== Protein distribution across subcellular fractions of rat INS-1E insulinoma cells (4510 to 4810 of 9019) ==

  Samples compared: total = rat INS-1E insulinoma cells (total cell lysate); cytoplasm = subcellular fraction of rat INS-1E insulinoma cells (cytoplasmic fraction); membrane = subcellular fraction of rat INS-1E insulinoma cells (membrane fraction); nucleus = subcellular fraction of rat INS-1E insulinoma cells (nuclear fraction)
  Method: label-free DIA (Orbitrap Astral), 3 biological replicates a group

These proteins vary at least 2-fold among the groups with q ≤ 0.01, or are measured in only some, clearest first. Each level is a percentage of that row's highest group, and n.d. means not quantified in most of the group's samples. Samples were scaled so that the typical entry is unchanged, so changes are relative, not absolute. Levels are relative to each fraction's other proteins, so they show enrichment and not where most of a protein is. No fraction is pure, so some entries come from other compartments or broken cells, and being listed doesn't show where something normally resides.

gene_name	protein_id	total	cytoplasm	membrane	nucleus
Alkbh5	D3ZKD3	42	17	88	100
Marchf6	A0A8I5ZPM5	44	n.d.	100	14
Clptm1	A0ABK0M049	41	n.d.	100	20
Trim37	A0ABK0LE63	29	40	12	100
Rrp9	B0BND5	33	17	82	100
Tgs1	P85107	40	100	15	89
Snap47	Q6P6S0	50	20	100	43
Cep43	Q4V7C1	13	28	9	100
Magi3	Q9JK71	43	100	18	27
Larp7	M0RC12	31	16	58	100
Rnf31	E9PU29	37	100	16	16
Zfx	A0A096MJI1	20	3	22	100
Ano10	D3ZF54	32	n.d.	100	17
Mmut	D3ZKG1	51	n.d.	100	19
Mthfd2	A0A8I6GID3	60	n.d.	100	14
Fancb	A0ABK0M142	17	17	18	100
Chlsn	Q5I0E3	36	15	100	62
Psmd2	Q4FZT9	43	100	18	18
Ppp1r12a	Q10728	20	29	18	100
Irf2	A0ABK0LZR7	45	11	100	58
Ferry3	D4A770	28	100	15	n.d.
Ints12	Q68FR3	20	n.d.	48	100
Pola1	A0A096MK13	57	100	30	19
Esco2	A0A096MJS9	16	n.d.	23	100
Taf1b	D3ZYB7	13	n.d.	12	100
Eif1a	A0A0G2JVA7	46	100	25	16
Mdm1	Q5PQN4	9	n.d.	11	100
Naa35	Q6DKG0	71	100	81	16
Hap1	P54256	37	100	12	25
Sgpl1	Q8CHN6	35	n.d.	100	20
Gfra1	Q62997	17	15	20	100
Erc1	A0A8I6GKZ4	25	22	19	100
Neurod1	Q64289	23	15	25	100
Lamtor4	A0A8I5Y7H3	39	10	25	100
Timp2	P30121	49	9	100	18
C2cd3	A0A8I5ZV23	21	17	18	100
Taf5l1	A0ABK0M2M1	40	11	100	36
Oxsm	G3V6R7	53	n.d.	100	20
Lrsam1	A0A8I6AEY5	40	100	n.d.	11
Ormdl3	A0A0G2JSW1	26	n.d.	100	16
Zfp707l1	A0A8I6AKJ2	11	n.d.	8	100
Mob4	Q9QYW3	48	100	20	14
Cbfa2t3	A0ABK0LK03	13	n.d.	n.d.	100
Acot13	D3ZA93	36	n.d.	100	17
Zfp707	B1WC62	9	n.d.	11	100
Lrwd1	A0A140UHX1	19	n.d.	45	100
Ap4b1	A0A8I6A896	49	100	16	19
Rnf41	A0A8J8XH25	11	n.d.	10	100
Ap3d1	A0A8I6AM24	41	100	33	15
Stx8	Q9Z2Q7	62	11	100	60
Zfp12	A0ABK0LYY9	12	n.d.	15	100
Zdhhc6	F1LQB4	36	24	100	14
Pam	P14925	65	9	100	33
Stxbp5	Q9WU70	66	16	100	38
Kctd13	A6I9J0	31	59	15	100
Trip12	A0ABK0LF91	47	18	100	84
Txnrd3	A0A0G2K0G3	12	100	n.d.	n.d.
Mon1a	B1WC06	27	100	13	n.d.
Gpatch11	F1LV52	52	100	16	45
Rps6ka5	D3ZY17	49	100	5	n.d.
Svop	Q9Z2I7	55	13	100	51
Ggcx	B5DEF3	39	n.d.	100	17
Ssx2ip	Q8CGZ2	18	17	19	100
Pex3	Q9JJK4	39	n.d.	100	18
Hcfc2	Q5RKG2	41	20	89	100
Zbtb14	F1LMU5	36	15	100	16
Fhl1	Q9WUH4	40	100	17	15
Mllt6	A0A0G2K809	14	n.d.	22	100
Mrps18b	F6Q5K7	38	n.d.	100	20
Magt1	A0A0G2K5G6	35	n.d.	100	17
Zfhx3	A0ABK0L407	17	n.d.	28	100
Abhd16a	Q6MG55	38	n.d.	100	20
Lyrm2	B2GV91	84	n.d.	100	9
Ecsit	Q5XIC2	18	n.d.	32	100
Zfp27	A0A8I5ZQ59	12	n.d.	n.d.	100
Lclat1	A0ABK0M8Z0	39	n.d.	100	14
Rdh14	D3ZUY0	42	n.d.	100	21
Nek1	D3ZB99	40	100	17	27
Nphp4	G3V9Y6	19	16	15	100
Wfs1	E9PT53	35	n.d.	100	19
Gtpbp10	D4A3U1	31	n.d.	100	15
Tex2	G3V9L1	39	n.d.	100	14
Pgap1	Q765A7	34	n.d.	100	23
Dynlrb1	P62628	49	100	16	63
Ndufab1	D3ZF13	13	n.d.	59	100
Zfp282	D4A4V7	16	9	19	100
Cyfip2	D3ZX82	41	100	32	16
Tnrc18	A0A8I6AKW0	18	n.d.	30	100
2610008E11Rikl	D3ZKP7	22	22	12	100
Wbp11	Q5PQQ2	29	16	41	100
Shank3	Q9JLU4	20	19	19	100
Vstm2b	A0ABK0LXK8	16	n.d.	15	100
Birc5	Q9JHY7	26	20	10	100
Asnsd1	D3ZWR3	40	100	4	6
Arl8a	D3ZPP2	98	15	100	49
Agpat3	G3V648	34	n.d.	100	20
Srfbp1	Q66H19	20	9	41	100
Cpe	P15087	53	12	100	36
Zdhhc3	Q2TGK3	41	n.d.	100	14
Sptlc1	D4A2H2	36	n.d.	100	20
Tbck	A0A0G2K9Q0	31	100	7	19
Cd82	O70352	100	12	83	69
Fh	P14408	69	71	100	18
Cdca7l	Q4G059	16	n.d.	32	100
Gpr180	A0A096MKB1	34	n.d.	100	15
Pdk3	A6IPZ9	30	n.d.	100	23
Mnd1	F1LWN6	72	100	64	13
ENSRNOG00000069312	A0A8I5YBS6	12	n.d.	9	100
Polr1a	G3V7B7	38	17	100	25
Tubb6	A6IXU7	36	100	13	43
Fez2	F7EYQ2	48	100	26	10
Dpm1	D4A8N1	37	n.d.	100	22
Haus7	A0A0G2JYQ1	44	100	12	19
Rictor	A0A8I5ZNG4	41	100	22	19
Znf8	E9PT35	13	n.d.	19	100
Tsen54	A0A8I6AEJ0	57	100	23	16
Cdpf1	D4AB90	18	14	10	100
Stambpl1	A0A8I5ZXJ2	33	14	19	100
Rab23	D3ZRM5	60	15	100	38
Slc30a9	A0A8I5ZUD8	37	n.d.	100	18
Abca1	A0A8I5ZLK5	54	7	100	69
Prmt9	A0A8I6AMT6	56	100	17	15
Hnrnpab	A0A8J8XXQ6	57	16	95	100
Trip11	D4ABD7	66	52	100	17
Evpl	A0A8I6GI96	34	100	13	70
Snrnp35	Q5U1W5	16	n.d.	20	100
Rbbp8	A0A8I5ZSG9	13	n.d.	14	100
Chd9	A0A096MIZ4	16	n.d.	27	100
Mecr	Q9Z311	44	n.d.	100	19
Cwc25	G3V6I3	21	n.d.	36	100
Tmem205	D3ZJZ0	42	n.d.	100	20
Yipf6	Q4QQU5	58	13	100	53
Alg1	D4A5S6	35	n.d.	100	17
Vac14	Q80W92	66	100	59	20
Trim13	Q5M7V1	15	n.d.	19	100
Dennd3	A0A8I6G2K6	39	100	17	16
Tst	P24329	57	n.d.	100	13
Arhgef39	B0BN40	12	n.d.	n.d.	100
Rab11fip4	D3ZHE5	19	15	25	100
Ccdc50	A0A8I6GF21	19	24	15	100
Wdr47	A0A8I5Y1M2	56	100	18	64
Zfp873	F1M3Z8	12	n.d.	19	100
Pals2	A0A8I6GMH8	41	17	53	100
Bop1	Q562C2	22	18	18	100
Filip1	Q8K4T4	41	100	20	18
Aebp2	A0A8I5ZWB4	21	11	29	100
Ston2	D4AB66	13	n.d.	16	100
Vars2	A0ABK0L3Q4	37	n.d.	100	19
Fech	A0A8I6GEM4	34	n.d.	100	24
Ndufa12	F1LXA0	20	n.d.	21	100
Zfp39	D4A5T4	8	n.d.	n.d.	100
Tmem223	D4AC93	35	n.d.	100	20
Rogdi	Q4V7D2	41	100	47	15
Zfp119bl	A0A8I5Y998	13	n.d.	18	100
Cd2ap	F1LRS8	37	100	13	32
Ash2l	A0A0G2JT90	48	18	100	45
Pak6	A0ABK0LCF1	28	17	38	100
Ccdc187	A0A8I6A4B3	22	21	17	100
Nelfa	F7FPZ3	37	18	100	44
Ss18l1	Q91XJ0	40	9	40	100
Rfx1	D3ZQ82	25	16	29	100
Phf12	F1LM99	36	16	100	30
Tab3	F1M1D2	35	100	n.d.	9
Tvp23b	A0A8I5ZVP7	46	15	100	43
Zfp622	Q5M855	28	20	42	100
Decr1	Q64591	42	n.d.	100	19
Zw10	Q4V8C2	49	41	100	14
Nkiras2	D3ZCK2	67	100	82	17
Map4k5	A0ABK0L4Q1	40	100	18	16
Dennd11	Q0PGW2	50	14	100	89
Zfp609	A0ABK0M575	39	16	81	100
Cep85l	F7EXF4	26	21	18	100
Pcgf6	Q5XI70	25	15	27	100
Exosc1	M0RDC9	23	19	21	100
Mrps16	D4A7X1	43	n.d.	100	22
Paat	Q5XI46	35	100	13	17
Snap25	P60881	70	13	100	50
Preb	G3V6W2	32	n.d.	100	23
Tmem134	D3ZF56	63	12	100	34
Nck2	D4A3M8	47	53	17	100
Smpd2	Q9ET64	42	n.d.	100	23
Rev3l	F1M8G6	17	23	20	100
Wipi2	Q6AY57	51	100	16	12
Atp6v1c1	Q5FVI6	34	100	17	35
Trpm3	A0A8I6A0P1	17	n.d.	30	100
Far1	A0A096MJW2	36	n.d.	100	22
Pigx	Q60GF7	45	n.d.	100	22
Selenoo	A0ACD6B5B5	78	100	41	18
Cenpe	D3ZV60	22	20	31	100
Znf394	Q9Z2K3	13	n.d.	10	100
Trap1	Q5XHZ0	56	95	100	18
A0ABK0LKL6	A0ABK0LKL6	10	n.d.	n.d.	100
Gys1	A2RRU1	26	100	18	13
Rundc1	A0A8I6AEI2	42	17	100	27
Sirt3	A0A8I5XWT5	18	n.d.	16	100
Chga	P10354	25	10	100	19
Ccdc136	A0ABK0M053	29	15	49	100
Selenom	A0A0G2JZZ4	81	7	100	18
Znf780b	A0A8I6ARQ8	14	20	9	100
Fhdc1	D3ZL83	42	18	100	42
Tbc1d16	M0R716	37	100	7	n.d.
Rorc	A0A0G2QC01	25	100	17	15
Ice1	A0A8I6AEG0	23	n.d.	19	100
Grk3	A0A0G2K145	51	100	28	16
Bscl2	Q5FVJ6	31	n.d.	100	19
Usp3	A0A8I6A351	32	15	63	100
Dynlt1	Q9Z336	54	100	18	88
Brwd3	A0A8I5ZZE0	22	19	16	100
Nfkb2	A6JHL8	42	100	10	17
Chd8	Q9JIX5	46	18	96	100
Vegfa	F1M6X1	63	13	100	42
Bex2	Q3MKQ1	27	100	16	15
Dffa	A0ABK0LL66	39	100	13	n.d.
Tmem106b	Q6AYA5	86	10	100	42
Dagla	Q5YLM1	17	n.d.	28	100
Mettl25b	Q6AYG0	24	100	10	n.d.
Zfp771	F1M1R7	17	17	13	100
Alpl	P08289	33	13	18	100
Zfp35	Q5FVP4	13	n.d.	26	100
F11r	Q9JHY1	67	9	100	52
Llgl1	G3V6I1	44	100	21	15
Cd81	F7EXZ2	66	11	100	38
Fam174b	A0ABK0LPV2	57	13	100	14
Melk	A0ABK0LZ74	61	100	27	21
Cdc45	A0A8I6AN42	41	100	11	n.d.
Scarf2	D3ZBQ5	42	15	100	46
Ormdl2	D4A2I4	48	n.d.	100	22
Ergic2	A0A0G2JYN4	36	n.d.	100	20
ENSRNOG00000063185	A0A8I6G2V8	11	15	8	100
Pnpla2	P0C548	26	100	10	9
Mlycd	Q920F5	75	12	100	30
Mtmr12	Q5FVM6	34	100	8	n.d.
Epb41l3	A0A0G2K1Q9	29	17	42	100
Rnls	A0ABK0LUK1	51	100	35	10
Telo2	D3ZQ30	46	100	32	17
Mettl18	Q4KM84	61	100	18	69
Nacc1	O35260	46	25	18	100
Susd2	A0A0G2K0Q8	41	11	27	100
Zfp867	F1LSH5	20	n.d.	11	100
Lrch2	A0ABK0L7Y2	24	19	28	100
Igsf9b	D3ZB51	20	n.d.	18	100
Slc41a1	A0ABK0LDX1	41	15	100	9
Letmd1	B0K026	38	n.d.	100	16
Cstf2t	A0A8I5ZW25	30	74	13	100
LOC102553760	A0A8I6AUP8	9	n.d.	n.d.	100
Pik3c2b	A0A0G2K1Q0	17	23	10	100
Ndufb9	B2RYW3	23	n.d.	19	100
Ckap4	D3ZH41	43	n.d.	100	21
Taf1a	Q3B7U2	15	n.d.	12	100
Unc5c	Q761X5	29	17	65	100
Tnfaip1	Q7TNY1	15	35	14	100
Snca	P37377	61	100	6	5
Snrpf	D4AAT4	26	30	12	100
Gfer	Q63042	37	11	100	13
Dact3	M0R4J7	44	100	12	55
Wipf3	Q9Z0G8	11	100	n.d.	n.d.
Zfp347	F1LNZ3	12	n.d.	15	100
Stx7	O70257	70	11	100	61
Blm	A0ABK0M6B2	18	n.d.	24	100
Taco1	B2RYT9	50	n.d.	100	16
Casd1	M0R6Q0	32	12	100	18
4933427D14Rikl	A0ABK0M017	18	16	17	100
Yars2	Q5I0L3	38	n.d.	100	18
Mipep	A0ABK0LY70	42	n.d.	100	17
Pkp2	F1M7L9	35	29	18	100
Sde2	Q5BJN8	22	29	13	100
Ace	P47820	69	13	69	100
Arhgap33	A0A8I6AJS5	24	30	17	100
Vamp3	P63025	55	8	100	30
Hsd17b8	Q6MGB5	37	n.d.	100	21
Polb	P06766	48	16	100	56
Rsl24d1	Q6P6G7	20	12	40	100
Vamp2	A0A8I5ZNB8	51	10	100	31
Zfp777	F1LV17	16	n.d.	19	100
Fibp	A0A8J8Y8E0	33	15	50	100
Q66H33	Q66H33	48	76	15	100
Pcsk1n	Q9QXU9	19	13	100	41
Ndufa6	D4A3V2	21	n.d.	28	100
Pclo	F1M7V4	28	21	26	100
Arid4a	A0A0G2K094	17	n.d.	34	100
Golt1a	D3ZFB0	72	n.d.	100	16
Exosc8	A0A8I6AXF8	20	16	16	100
Repin1	Q68H95	60	100	18	21
Ndufa3	A0A0G2KAA3	20	n.d.	24	100
Slf1	A0ABK0LDP5	15	19	23	100
Zmynd11	A0A8I6A4T1	16	n.d.	16	100
Klhl42	D4A9Z3	44	100	7	n.d.
Mri1	A0ABK0L9Q7	35	100	18	19
Rbm33	A0A8I6AN05	49	18	100	26
Strip2	A0A8I6G7M4	43	100	26	19
Nenf	Q6IUR5	42	6	100	19
Heatr5a	A0ABK0LG41	38	100	17	17
Nadk2	Q1HCL7	77	16	100	27
G6pc3	Q6AZ83	43	n.d.	100	23
Rpl6	P21533	32	16	41	100
Chgb	A0A8L2QFU5	30	13	100	40
Map1lc3a	Q6XVN8	37	100	27	17
Cck	P01355	73	n.d.	100	9
Jmjd1c	A0A8I5ZN85	42	11	100	80
Rab36	A0ABK0L3X9	39	13	100	41
Fblim1	A0ABK0LP70	43	100	n.d.	20